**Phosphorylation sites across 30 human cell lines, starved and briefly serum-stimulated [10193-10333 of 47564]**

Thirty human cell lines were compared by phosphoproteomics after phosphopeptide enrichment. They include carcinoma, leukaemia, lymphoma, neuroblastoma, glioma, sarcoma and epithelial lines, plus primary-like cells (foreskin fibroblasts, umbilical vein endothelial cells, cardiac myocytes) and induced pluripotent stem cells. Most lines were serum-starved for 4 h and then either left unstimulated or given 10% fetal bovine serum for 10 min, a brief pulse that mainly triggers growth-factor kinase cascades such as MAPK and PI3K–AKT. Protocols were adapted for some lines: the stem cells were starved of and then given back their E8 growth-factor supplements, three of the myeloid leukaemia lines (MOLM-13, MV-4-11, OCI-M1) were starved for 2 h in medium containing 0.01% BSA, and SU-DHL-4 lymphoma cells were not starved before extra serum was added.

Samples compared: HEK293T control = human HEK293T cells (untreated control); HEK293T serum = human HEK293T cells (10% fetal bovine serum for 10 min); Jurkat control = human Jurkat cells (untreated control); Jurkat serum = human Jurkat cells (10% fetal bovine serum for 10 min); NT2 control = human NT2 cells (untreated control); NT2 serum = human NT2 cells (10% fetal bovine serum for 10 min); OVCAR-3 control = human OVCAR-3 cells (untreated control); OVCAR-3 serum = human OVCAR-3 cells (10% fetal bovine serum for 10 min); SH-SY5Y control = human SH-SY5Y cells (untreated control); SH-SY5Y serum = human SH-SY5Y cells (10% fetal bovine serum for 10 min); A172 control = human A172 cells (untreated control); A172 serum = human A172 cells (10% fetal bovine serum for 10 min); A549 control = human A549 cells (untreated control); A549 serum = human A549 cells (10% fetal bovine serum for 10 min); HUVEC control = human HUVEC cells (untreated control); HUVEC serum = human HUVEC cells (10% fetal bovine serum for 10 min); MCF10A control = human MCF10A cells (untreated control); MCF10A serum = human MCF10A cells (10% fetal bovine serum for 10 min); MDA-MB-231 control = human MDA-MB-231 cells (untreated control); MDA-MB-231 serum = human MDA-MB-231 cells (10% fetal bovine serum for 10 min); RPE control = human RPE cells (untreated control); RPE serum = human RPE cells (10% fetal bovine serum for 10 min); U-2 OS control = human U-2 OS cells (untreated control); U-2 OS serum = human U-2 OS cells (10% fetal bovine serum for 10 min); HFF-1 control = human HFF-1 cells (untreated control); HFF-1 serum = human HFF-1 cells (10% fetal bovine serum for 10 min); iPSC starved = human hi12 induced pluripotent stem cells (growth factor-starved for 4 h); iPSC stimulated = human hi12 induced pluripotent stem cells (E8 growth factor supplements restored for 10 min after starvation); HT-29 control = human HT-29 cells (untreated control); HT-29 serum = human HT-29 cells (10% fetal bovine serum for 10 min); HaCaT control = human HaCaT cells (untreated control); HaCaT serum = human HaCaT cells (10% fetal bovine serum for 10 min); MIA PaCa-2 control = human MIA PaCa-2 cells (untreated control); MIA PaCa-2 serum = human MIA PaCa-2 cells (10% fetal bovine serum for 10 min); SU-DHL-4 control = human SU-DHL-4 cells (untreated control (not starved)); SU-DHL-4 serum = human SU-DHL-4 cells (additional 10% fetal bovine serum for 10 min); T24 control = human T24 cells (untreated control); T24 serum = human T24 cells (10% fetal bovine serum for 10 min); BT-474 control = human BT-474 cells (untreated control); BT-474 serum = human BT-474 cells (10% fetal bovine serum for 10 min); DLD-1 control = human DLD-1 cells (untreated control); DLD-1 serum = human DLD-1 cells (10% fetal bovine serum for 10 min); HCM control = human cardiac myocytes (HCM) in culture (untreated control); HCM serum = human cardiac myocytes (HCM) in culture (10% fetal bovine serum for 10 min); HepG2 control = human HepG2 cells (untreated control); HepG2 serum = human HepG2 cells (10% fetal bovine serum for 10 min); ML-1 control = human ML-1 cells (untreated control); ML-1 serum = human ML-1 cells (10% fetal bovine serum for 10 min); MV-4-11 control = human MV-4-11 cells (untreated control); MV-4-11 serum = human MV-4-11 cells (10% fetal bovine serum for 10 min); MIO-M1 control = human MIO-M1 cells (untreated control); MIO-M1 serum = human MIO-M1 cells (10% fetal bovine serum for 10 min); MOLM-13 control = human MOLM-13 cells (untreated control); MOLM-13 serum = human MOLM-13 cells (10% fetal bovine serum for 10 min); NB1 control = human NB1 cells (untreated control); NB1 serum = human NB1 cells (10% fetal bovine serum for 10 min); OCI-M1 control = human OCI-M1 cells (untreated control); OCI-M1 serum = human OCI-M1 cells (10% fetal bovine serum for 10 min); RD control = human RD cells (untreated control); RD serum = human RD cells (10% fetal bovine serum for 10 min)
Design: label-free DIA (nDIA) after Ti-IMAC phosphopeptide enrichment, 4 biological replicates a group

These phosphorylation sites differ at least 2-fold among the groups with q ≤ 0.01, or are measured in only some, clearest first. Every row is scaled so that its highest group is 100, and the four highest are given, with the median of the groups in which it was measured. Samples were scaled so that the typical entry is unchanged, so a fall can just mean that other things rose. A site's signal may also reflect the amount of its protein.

Gene,Residue,Protein id,Protein,Levels
FLNA,S1301,P21333,Filamin-A,"iPSC starved (100), iPSC stimulated (86), OCI-M1 serum (24), OCI-M1 control (21), median of 24 (6)"
CTTNBP2NL,S563,Q9P2B4,CTTNBP2 N-terminal-like protein,"HFF-1 serum (100), HCM serum (95), RPE serum (70), ML-1 serum (52), median of 54 (15)"
PPP1R18,S432,Q6NYC8,Phostensin,"HFF-1 serum (100), RPE serum (96), HCM serum (82), RPE control (59), median of 58 (14)"
RALGAPB,T379,Q86X10,Ral GTPase-activating protein subunit beta,"HT-29 control (100), HepG2 control (99), HepG2 serum (92), ML-1 control (82), median of 60 (24)"
BAG3,S195,O95817,BAG family molecular chaperone regulator 3,"ML-1 serum (100), MIO-M1 serum (88), HaCaT serum (83), OVCAR-3 serum (64), median of 32 (35)"
RNF169,S368,Q8NCN4,E3 ubiquitin-protein ligase RNF169,"OCI-M1 serum (100), MV-4-11 serum (86), OCI-M1 control (81), MV-4-11 control (75), median of 60 (16)"
DSE,S797,Q9UL01,Dermatan-sulfate epimerase,"HFF-1 control (100), HFF-1 serum (75), HCM control (24), HCM serum (22), median of 22 (5)"
ULK1,S522,O75385,Serine/threonine-protein kinase ULK1,"A172 serum (100), A172 control (81), BT-474 control (29), BT-474 serum (28), median of 30 (8)"
NSF,S207,P46459,Vesicle-fusing ATPase,"HFF-1 serum (100), HFF-1 control (51), MIO-M1 serum (51), HUVEC serum (51), median of 60 (14)"
BICD2,S608,Q8TD16,Protein bicaudal D homolog 2,"HCM serum (100), HFF-1 serum (85), MDA-MB-231 control (84), RD serum (69), median of 44 (16)"
FOXK2,S239,Q01167,Forkhead box protein K2,"RD serum (100), ML-1 serum (78), U-2 OS serum (73), RD control (71), median of 58 (20)"
SLC12A2,T230,P55011,Solute carrier family 12 member 2,"HaCaT serum (100), ML-1 serum (84), MIO-M1 serum (71), OVCAR-3 control (57), median of 50 (14)"
GARS1,S54,P41250,Glycine--tRNA ligase,"MIO-M1 serum (100), SU-DHL-4 serum (65), MDA-MB-231 serum (53), SU-DHL-4 control (42), median of 28 (13)"
PLEKHG1,S1362,Q9ULL1,Pleckstrin homology domain-containing family G member 1,"OVCAR-3 control (100), SU-DHL-4 control (67), SU-DHL-4 serum (65), OVCAR-3 serum (65), median of 18 (1)"
DST,S7513,Q03001,Dystonin,"U-2 OS serum (100), A172 control (57), A172 serum (57), U-2 OS control (50), median of 48 (9)"
ANKRD26,S631,Q9UPS8,Ankyrin repeat domain-containing protein 26,"A172 control (100), A172 serum (96), MDA-MB-231 control (67), MDA-MB-231 serum (61), median of 60 (17)"
ARMCX3,S110,Q9UH62,Armadillo repeat-containing X-linked protein 3,"ML-1 serum (100), ML-1 control (92), HFF-1 control (64), HFF-1 serum (55), median of 58 (17)"
TANC2,S1545,Q9HCD6,Protein TANC2,"A549 control (100), A549 serum (100), MCF10A control (87), HUVEC control (75), median of 56 (44)"
PSMA8,S13,Q8TAA3,Proteasome subunit alpha-type 8,"DLD-1 serum (100), OCI-M1 control (88), DLD-1 control (87), OCI-M1 serum (87), median of 46 (30)"
GSE1,S10,Q14687,Genetic suppressor element 1,"SH-SY5Y control (100), SH-SY5Y serum (89), OCI-M1 serum (52), OCI-M1 control (50), median of 60 (10)"
SHB,S18,Q15464,SH2 domain-containing adapter protein B,"RPE control (100), RPE serum (93), MDA-MB-231 control (83), MDA-MB-231 serum (76), median of 56 (14)"
CCDC88C,S1601,Q9P219,Protein Daple,"BT-474 control (100), iPSC stimulated (60), BT-474 serum (56), HT-29 control (49), median of 44 (20)"
CEP97,S416,Q8IW35,Centrosomal protein of 97 kDa,"MCF10A serum (100), Jurkat control (100), T24 serum (94), RPE serum (89), median of 60 (29)"
LIN9,S309,Q5TKA1,Protein lin-9 homolog,"RPE serum (100), MIA PaCa-2 serum (89), U-2 OS serum (86), MCF10A serum (75), median of 60 (27)"
UVRAG,Y516,Q9P2Y5,UV radiation resistance-associated gene protein,"HUVEC serum (100), MOLM-13 control (77), A172 control (75), A172 serum (67), median of 46 (18)"
REEP3,S152,Q6NUK4,Receptor expression-enhancing protein 3,"HFF-1 control (100), HFF-1 serum (89), MCF10A serum (87), RPE control (86), median of 58 (23)"
TP53BP1,T593,Q12888,TP53-binding protein 1,"MIO-M1 serum (100), ML-1 serum (94), RD serum (45), U-2 OS serum (40), median of 52 (9)"
ATP2B4,S1153,P23634,Plasma membrane calcium-transporting ATPase 4,"HCM serum (100), HFF-1 serum (98), MIO-M1 serum (96), HCM control (63), median of 32 (5)"
ARHGAP25,S533,P42331,Rho GTPase-activating protein 25,"Jurkat control (100), Jurkat serum (76), SU-DHL-4 control (49), SU-DHL-4 serum (43), median of 14 (11)"
PPFIA1,S668,Q13136,Liprin-alpha-1,"HT-29 control (100), NT2 control (90), HT-29 serum (90), MCF10A control (89), median of 58 (30)"
PHACTR2,S237,O75167,Phosphatase and actin regulator 2,"NT2 control (100), HUVEC control (96), HCM control (93), NT2 serum (85), median of 56 (16)"
WDR47,S304,O94967,WD repeat-containing protein 47,"NB1 control (100), NB1 serum (94), MIO-M1 control (35), MIO-M1 serum (34), median of 56 (7)"
HYCC2,S508,Q8IXS8,Hyccin 2,"MIA PaCa-2 serum (100), MV-4-11 control (76), MV-4-11 serum (66), MDA-MB-231 serum (62), median of 54 (11)"
TTC28,S28,Q96AY4,Tetratricopeptide repeat protein 28,"HUVEC control (100), HUVEC serum (92), MV-4-11 serum (88), NB1 serum (87), median of 46 (34)"
EIF6,S235,P56537,Eukaryotic translation initiation factor 6,"BT-474 serum (100), BT-474 control (89), RPE serum (76), HCM serum (63), median of 56 (24)"
TSC22D4,Y19,Q9Y3Q8,TSC22 domain family protein 4,"HFF-1 serum (100), HUVEC control (75), HUVEC serum (71), MIO-M1 serum (64), median of 50 (25)"
TSC2,S939,P49815,Tuberin,"HaCaT serum (100), HaCaT control (69), MIA PaCa-2 serum (47), HEK293T control (46), median of 52 (8)"
KMT2B,S2348,Q9UMN6,Histone-lysine N-methyltransferase 2B,"U-2 OS serum (100), OCI-M1 serum (84), MV-4-11 control (77), OCI-M1 control (77), median of 60 (41)"
PCM1,S991,Q15154,Pericentriolar material 1 protein,"iPSC stimulated (100), NT2 serum (61), A172 serum (55), OVCAR-3 serum (45), median of 42 (21)"
FNBP1,S497,Q96RU3,Formin-binding protein 1,"MV-4-11 serum (100), MDA-MB-231 serum (86), HFF-1 serum (84), MV-4-11 control (80), median of 56 (25)"
LRWD1,S243,Q9UFC0,Leucine-rich repeat and WD repeat-containing protein 1,"NT2 control (100), RD control (92), SH-SY5Y serum (92), SH-SY5Y control (86), median of 60 (46)"
CKAP2L,S499,Q8IYA6,Cytoskeleton-associated protein 2-like,"U-2 OS control (100), RD serum (76), DLD-1 serum (76), DLD-1 control (74), median of 56 (22)"
ASXL2,S1319,Q76L83,Putative Polycomb group protein ASXL2,"SU-DHL-4 control (100), HT-29 serum (92), HT-29 control (91), SU-DHL-4 serum (87), median of 60 (32)"
DOCK6,S1308,Q96HP0,Dedicator of cytokinesis protein 6,"MV-4-11 control (100), MV-4-11 serum (91), OCI-M1 control (34), OCI-M1 serum (27), median of 34 (7)"
ZBTB7B,S180,O15156,Zinc finger and BTB domain-containing protein 7B,"MCF10A serum (100), MCF10A control (89), BT-474 control (35), BT-474 serum (34), median of 28 (5)"
PHF3,S1898,Q92576,PHD finger protein 3,"SU-DHL-4 serum (100), SU-DHL-4 control (75), T24 serum (44), MIA PaCa-2 serum (41), median of 60 (8)"
SLC25A1,S94,P53007,"Tricarboxylate transport protein, mitochondrial","HepG2 control (100), HepG2 serum (65), MIO-M1 control (46), SU-DHL-4 control (44), median of 30 (10)"
PPHLN1,S205,Q8NEY8,Periphilin-1,"HaCaT control (100), SU-DHL-4 control (87), MIA PaCa-2 serum (86), SU-DHL-4 serum (81), median of 60 (4)"
ZBTB46,S168,Q86UZ6,Zinc finger and BTB domain-containing protein 46,"HepG2 serum (100), HepG2 control (98), NB1 control (89), NB1 serum (87), median of 36 (26)"
RNF34,S254,Q969K3,E3 ubiquitin-protein ligase RNF34,"HFF-1 serum (100), HFF-1 control (99), DLD-1 serum (93), MIO-M1 serum (85), median of 60 (47)"
TNFAIP2,S68,Q03169,Tumor necrosis factor alpha-induced protein 2,"OVCAR-3 control (100), HaCaT control (40), OVCAR-3 serum (24), HT-29 control (20), median of 22 (6)"
FCHO2,S533,Q0JRZ9,F-BAR domain only protein 2,"MCF10A serum (100), MCF10A control (90), HFF-1 control (73), HFF-1 serum (61), median of 56 (15)"
PDLIM1,S90,O00151,PDZ and LIM domain protein 1,"HaCaT serum (100), HaCaT control (87), HFF-1 serum (82), OCI-M1 serum (48), median of 56 (22)"
PPRC1,S301,Q5VV67,Peroxisome proliferator-activated receptor gamma coactivator-related protein 1,"iPSC stimulated (100), iPSC starved (66), OCI-M1 serum (36), OCI-M1 control (31), median of 34 (9)"
ZZEF1,S2444,O43149,Zinc finger ZZ-type and EF-hand domain-containing protein 1,"MIA PaCa-2 control (100), A172 serum (95), MIA PaCa-2 serum (93), HUVEC serum (89), median of 58 (43)"
LMNB1,S508,P20700,Lamin-B1,"SU-DHL-4 control (100), SU-DHL-4 serum (89), MOLM-13 serum (26), MOLM-13 control (17), median of 32 (2)"
EIF4G2,S443,P78344,Eukaryotic translation initiation factor 4 gamma 2,"Jurkat serum (100), Jurkat control (70), HUVEC control (40), HepG2 control (39), median of 46 (18)"
PLEKHG2,S1261,Q9H7P9,Pleckstrin homology domain-containing family G member 2,"OVCAR-3 control (100), OVCAR-3 serum (91), A172 control (42), A172 serum (41), median of 54 (7)"
NKAP,S9,Q8N5F7,NF-kappa-B-activating protein,"HEK293T control (100), NT2 control (65), HEK293T serum (56), SH-SY5Y control (47), median of 50 (14)"
C2CD5,T339,Q86YS7,C2 domain-containing protein 5,"NT2 control (100), HaCaT control (95), HaCaT serum (82), HEK293T control (76), median of 54 (5)"
CUL4B,S95,Q13620,Cullin-4B,"HT-29 serum (100), RPE control (91), HaCaT control (83), HFF-1 control (80), median of 56 (28)"
ARHGAP21,S612,Q5T5U3,Rho GTPase-activating protein 21,"HCM control (100), HCM serum (77), RPE control (73), HFF-1 control (68), median of 28 (10)"
MAP7D3,S165,Q8IWC1,MAP7 domain-containing protein 3,"MDA-MB-231 control (100), MDA-MB-231 serum (93), HFF-1 control (63), HUVEC control (55), median of 52 (8)"
NAB2,S479,Q15742,NGFI-A-binding protein 2,"NB1 serum (100), NB1 control (100), ML-1 serum (94), ML-1 control (87), median of 58 (6)"
ACTB,S199,P60709,"Actin, cytoplasmic 1","SU-DHL-4 control (100), SU-DHL-4 serum (76), MOLM-13 serum (53), MIO-M1 serum (51), median of 58 (23)"
FLRT3,S585,Q9NZU0,Leucine-rich repeat transmembrane protein FLRT3,"SH-SY5Y control (100), MIO-M1 control (99), MCF10A control (83), MIO-M1 serum (83), median of 40 (20)"
NARF,S431,Q9UHQ1,Nuclear prelamin A recognition factor,"OCI-M1 control (100), OCI-M1 serum (99), SH-SY5Y serum (60), MOLM-13 control (50), median of 42 (10)"
LIMCH1,S377,Q9UPQ0,LIM and calponin homology domains-containing protein 1,"NB1 serum (100), RPE serum (75), ML-1 serum (62), NB1 control (60), median of 40 (10)"
CHPF2,S64,Q9P2E5,Chondroitin sulfate glucuronyltransferase,"HCM serum (100), HCM control (92), HFF-1 control (79), HUVEC control (75), median of 30 (3)"
PDLIM5,T80,Q96HC4,PDZ and LIM domain protein 5,"HCM control (100), HUVEC control (65), HCM serum (43), ML-1 control (42), median of 28 (4)"
PRP4K,S366,Q13523,Serine/threonine-protein kinase PRP4 homolog,"HEK293T control (100), MIA PaCa-2 control (97), T24 serum (91), SH-SY5Y control (77), median of 58 (15)"
DAPK1,S696,P53355,Death-associated protein kinase 1,"HaCaT control (100), HaCaT serum (71), RD serum (30), ML-1 control (25), median of 14 (8)"
USP24,T1289,Q9UPU5,Ubiquitin carboxyl-terminal hydrolase 24,"OCI-M1 control (100), OCI-M1 serum (95), SU-DHL-4 control (34), NT2 control (31), median of 36 (7)"
ANKHD1,T1538,Q8IWZ3,Ankyrin repeat and KH domain-containing protein 1,"T24 control (100), HCM control (61), HaCaT control (39), A172 control (39), median of 54 (10)"
CHCHD2,S41,Q9Y6H1,Coiled-coil-helix-coiled-coil-helix domain-containing protein 2,"BT-474 serum (100), BT-474 control (72), MDA-MB-231 serum (67), MIO-M1 serum (63), median of 22 (24)"
PATJ,S522,Q8NI35,InaD-like protein,"HaCaT control (100), HaCaT serum (92), OVCAR-3 control (87), OVCAR-3 serum (83), median of 32 (18)"
TCOF1,T249,Q13428,Treacle protein,"HaCaT control (100), HaCaT serum (91), HEK293T control (89), MIA PaCa-2 control (78), median of 60 (24)"
SEPTIN8,S10,Q92599,Septin-8,"OVCAR-3 control (100), HT-29 control (91), OVCAR-3 serum (89), HT-29 serum (82), median of 54 (19)"
AHNAK2,S260,Q8IVF2,Protein AHNAK2,"MCF10A control (100), HUVEC control (61), HUVEC serum (58), A172 serum (51), median of 30 (17)"
PALM3,S189,A6NDB9,Paralemmin-3,"NT2 control (100), iPSC stimulated (98), iPSC starved (97), NT2 serum (94), median of 38 (20)"
DIP2B,S153,Q9P265,Disco-interacting protein 2 homolog B,"OCI-M1 control (100), OCI-M1 serum (69), MV-4-11 control (64), BT-474 control (50), median of 24 (5)"
SPART,Y628,Q8N0X7,Spartin,"MOLM-13 control (100), MV-4-11 control (90), MV-4-11 serum (82), MCF10A serum (60), median of 18 (9)"
MICALL1,S391,Q8N3F8,MICAL-like protein 1,"HaCaT control (100), HEK293T control (55), HUVEC control (42), ML-1 control (28), median of 60 (6)"
KAT7,T88,O95251,Histone acetyltransferase KAT7,"NT2 control (100), iPSC starved (80), NT2 serum (78), SH-SY5Y control (77), median of 60 (31)"
SEPTIN7,T426,Q16181,Septin-7,"HFF-1 control (100), HFF-1 serum (96), RPE serum (48), RPE control (46), median of 60 (14)"
KAT6B,S1303,Q8WYB5,Histone acetyltransferase KAT6B,"SU-DHL-4 serum (100), OVCAR-3 control (81), OVCAR-3 serum (77), SU-DHL-4 control (76), median of 28 (22)"
MYPOP,S378,Q86VE0,"Myb-related transcription factor, partner of profilin","MV-4-11 serum (100), MV-4-11 control (92), HT-29 serum (91), MOLM-13 control (90), median of 60 (21)"
ZC3HAV1,T375,Q7Z2W4,Zinc finger CCCH-type antiviral protein 1,"HCM control (100), HCM serum (96), HFF-1 control (92), HFF-1 serum (87), median of 46 (4)"
ZC3H18,S46,Q86VM9,Zinc finger CCCH domain-containing protein 18,"MIA PaCa-2 control (100), MIA PaCa-2 serum (85), SU-DHL-4 serum (61), HaCaT control (27), median of 36 (2)"
ZNF444,S162,Q8N0Y2,Zinc finger protein 444,"HT-29 control (100), MV-4-11 serum (99), MV-4-11 control (93), Jurkat serum (89), median of 44 (5)"
RBL2,T694,Q08999,Retinoblastoma-like protein 2,"MOLM-13 serum (100), MOLM-13 control (89), HEK293T serum (70), MV-4-11 serum (68), median of 52 (10)"
PSMC3,S376,P17980,26S proteasome regulatory subunit 6A,"MDA-MB-231 serum (100), MDA-MB-231 control (79), A172 control (48), U-2 OS control (47), median of 56 (17)"
DYNC1LI1,T213,Q9Y6G9,Cytoplasmic dynein 1 light intermediate chain 1,"SU-DHL-4 serum (100), MIO-M1 serum (78), HUVEC control (67), SU-DHL-4 control (66), median of 42 (14)"
OTUD4,S1023,Q01804,OTU domain-containing protein 4,"Jurkat serum (100), Jurkat control (85), OVCAR-3 serum (64), U-2 OS serum (47), median of 48 (14)"
RAP1B,S39,P61224,Ras-related protein Rap-1b,"HCM serum (100), HCM control (93), HFF-1 control (81), HFF-1 serum (63), median of 18 (23)"
GOLGB1,S17,Q14789,Golgin subfamily B member 1,"A172 serum (100), HUVEC serum (96), U-2 OS serum (92), RPE serum (73), median of 54 (16)"
CHST14,T7,Q8NCH0,Carbohydrate sulfotransferase 14,"MIO-M1 control (100), MIO-M1 serum (49), HFF-1 serum (27), A172 serum (26), median of 40 (8)"
RCSD1,S179,Q6JBY9,CapZ-interacting protein,"MV-4-11 control (100), MV-4-11 serum (91), MOLM-13 control (81), MOLM-13 serum (75), median of 14 (30)"
NUSAP1,S135,Q9BXS6,Nucleolar and spindle-associated protein 1,"Jurkat serum (100), OVCAR-3 serum (95), Jurkat control (88), OVCAR-3 control (86), median of 58 (27)"
ATXN2,S508,Q99700,Ataxin-2,"ML-1 control (100), ML-1 serum (51), HCM control (27), HFF-1 control (24), median of 52 (8)"
FOSL2,S19,P15408,Fos-related antigen 2,"MCF10A control (100), HUVEC control (88), MOLM-13 control (85), MOLM-13 serum (72), median of 46 (31)"
PCDH1,S973,Q08174,Protocadherin-1,"HUVEC control (100), HUVEC serum (65), HaCaT control (56), iPSC starved (37), median of 32 (13)"
DGAT1,S61,O75907,Diacylglycerol O-acyltransferase 1,"MOLM-13 serum (100), MOLM-13 control (87), HepG2 control (20), HepG2 serum (19), median of 32 (3)"
OSBPL3,S34,Q9H4L5,Oxysterol-binding protein-related protein 3,"HFF-1 serum (100), MCF10A serum (66), HFF-1 control (65), HCM serum (59), median of 58 (15)"
BORA,S558,Q6PGQ7,Protein aurora borealis,"MOLM-13 control (100), MOLM-13 serum (92), Jurkat control (68), Jurkat serum (65), median of 46 (7)"
RELCH,S170,Q9P260,RAB11-binding protein RELCH,"HT-29 serum (100), HT-29 control (92), HaCaT serum (69), HaCaT control (67), median of 30 (19)"
RIN1,S11,Q13671,Ras and Rab interactor 1,"MDA-MB-231 control (100), RPE serum (99), RPE control (98), HFF-1 serum (86), median of 40 (19)"
MYO1E,S1005,Q12965,Unconventional myosin-Ie,"A549 serum (100), A549 control (44), ML-1 serum (18), MCF10A serum (12), median of 16 (4)"
PHIP,S1315,Q8WWQ0,PH-interacting protein,"BT-474 serum (100), MIA PaCa-2 serum (99), MCF10A control (94), MCF10A serum (91), median of 58 (27)"
MYCBP2,S2787,O75592,E3 ubiquitin-protein ligase MYCBP2,"SU-DHL-4 control (100), SU-DHL-4 serum (78), MV-4-11 control (67), MV-4-11 serum (62), median of 60 (8)"
WDR47,S359,O94967,WD repeat-containing protein 47,"RPE serum (100), RPE control (72), HUVEC control (38), HUVEC serum (34), median of 22 (12)"
PALB2,S190,Q86YC2,Partner and localizer of BRCA2,"NT2 control (100), NT2 serum (84), T24 control (55), iPSC stimulated (54), median of 50 (18)"
HNRNPA1,S22,P09651,Heterogeneous nuclear ribonucleoprotein A1,"OCI-M1 serum (100), SU-DHL-4 serum (97), OCI-M1 control (95), SU-DHL-4 control (77), median of 60 (16)"
ZNF280B,S114,Q86YH2,Zinc finger protein 280B,"iPSC starved (100), iPSC stimulated (90), OCI-M1 control (82), U-2 OS control (80), median of 46 (25)"
ATG4C,S451,Q96DT6,Cysteine protease ATG4C,"SU-DHL-4 serum (100), SU-DHL-4 control (89), HUVEC control (73), HUVEC serum (64), median of 48 (27)"
SH2D3C,S447,Q8N5H7,SH2 domain-containing protein 3C,"SU-DHL-4 control (100), SU-DHL-4 serum (88), NB1 serum (79), HUVEC control (58), median of 24 (2)"
TSC2,S1155,P49815,Tuberin,"NB1 control (100), SH-SY5Y control (96), A172 serum (95), OVCAR-3 control (87), median of 60 (26)"
USP42,S1133,Q9H9J4,Ubiquitin carboxyl-terminal hydrolase 42,"SU-DHL-4 control (100), SU-DHL-4 serum (96), SH-SY5Y serum (59), BT-474 control (53), median of 60 (20)"
PTPN13,S887,Q12923,Tyrosine-protein phosphatase non-receptor type 13,"HEK293T serum (100), MCF10A serum (97), ML-1 serum (91), HEK293T control (80), median of 38 (12)"
STIM2,S518,Q9P246,Stromal interaction molecule 2,"ML-1 serum (100), MIO-M1 serum (72), RPE serum (46), NB1 serum (44), median of 24 (26)"
FAM114A2,S146,Q9NRY5,Protein FAM114A2,"HFF-1 serum (100), MCF10A control (99), MCF10A serum (90), MIA PaCa-2 control (86), median of 56 (31)"
TNRC6A,S1944,Q8NDV7,Trinucleotide repeat-containing gene 6A protein,"DLD-1 control (100), HepG2 control (61), MIO-M1 control (55), DLD-1 serum (50), median of 50 (19)"
ZFP36L1,S54,Q07352,mRNA decay activator protein ZFP36L1,"T24 control (100), T24 serum (70), MIO-M1 serum (70), A172 control (68), median of 46 (19)"
NHSL1,S1292,Q5SYE7,NHS-like protein 1,"DLD-1 serum (100), DLD-1 control (87), HaCaT control (83), HUVEC control (79), median of 50 (32)"
GCFC2,S40,P16383,Intron Large complex component GCFC2,"MDA-MB-231 serum (100), MDA-MB-231 control (91), HEK293T serum (75), HEK293T control (56), median of 58 (8)"
ZBTB5,S371,O15062,Zinc finger and BTB domain-containing protein 5,"OVCAR-3 control (100), OVCAR-3 serum (98), SU-DHL-4 serum (79), SU-DHL-4 control (75), median of 24 (9)"
CIAPIN1,S305,Q6FI81,Anamorsin,"iPSC stimulated (100), iPSC starved (93), NT2 serum (74), NT2 control (63), median of 58 (17)"
MYO1B,T793,O43795,Unconventional myosin-Ib,"HepG2 serum (100), HCM control (99), HCM serum (88), HepG2 control (84), median of 30 (8)"
ARHGAP45,S93,Q92619,Rho GTPase-activating protein 45,"MOLM-13 serum (100), MOLM-13 control (92), MV-4-11 serum (72), MV-4-11 control (65), median of 16 (26)"
CALD1,S129,Q05682,Caldesmon,"HFF-1 control (100), HCM serum (87), HCM control (79), MIO-M1 control (78), median of 28 (8)"
UBA6,S737,A0AVT1,Ubiquitin-like modifier-activating enzyme 6,"SU-DHL-4 control (100), SU-DHL-4 serum (72), OCI-M1 control (51), OCI-M1 serum (48), median of 48 (9)"
GSE1,S826 and/or S828,Q14687,Genetic suppressor element 1,"SH-SY5Y control (100), SH-SY5Y serum (77), OCI-M1 serum (55), OCI-M1 control (54), median of 58 (22)"
EIF4E,T11,P06730,Eukaryotic translation initiation factor 4E,"NB1 control (100), NB1 serum (87), SH-SY5Y serum (85), SH-SY5Y control (79), median of 56 (26)"
LMNB1,S302,P20700,Lamin-B1,"HepG2 serum (100), HepG2 control (99), MCF10A control (32), HEK293T serum (30), median of 60 (8)"
JMJD1C,S943,Q15652,Probable JmjC domain-containing histone demethylation protein 2C,"iPSC starved (100), iPSC stimulated (90), MOLM-13 control (69), NT2 control (65), median of 60 (24)"
ESF1,S823,Q9H501,ESF1 homolog,"MDA-MB-231 serum (100), OVCAR-3 control (82), HEK293T serum (82), MIA PaCa-2 serum (81), median of 56 (39)"
IRF2BPL,S657,Q9H1B7,Probable E3 ubiquitin-protein ligase IRF2BPL,"T24 serum (100), T24 control (91), OVCAR-3 serum (76), RD control (73), median of 60 (15)"
SYBU,S50,Q9NX95,Syntabulin,"A172 serum (100), A172 control (85), HFF-1 control (61), DLD-1 serum (57), median of 24 (24)"
DBF4,S359,Q9UBU7,Protein DBF4 homolog A,"SH-SY5Y control (100), iPSC starved (99), iPSC stimulated (98), NT2 control (93), median of 58 (45)"
CENPC,S673,Q03188,Centromere protein C,"Jurkat serum (100), Jurkat control (98), MV-4-11 serum (74), MOLM-13 serum (65), median of 42 (8)"
SCARF2,S698,Q96GP6,Scavenger receptor class F member 2,"MIO-M1 control (100), A172 control (96), A172 serum (86), SH-SY5Y control (76), median of 32 (26)"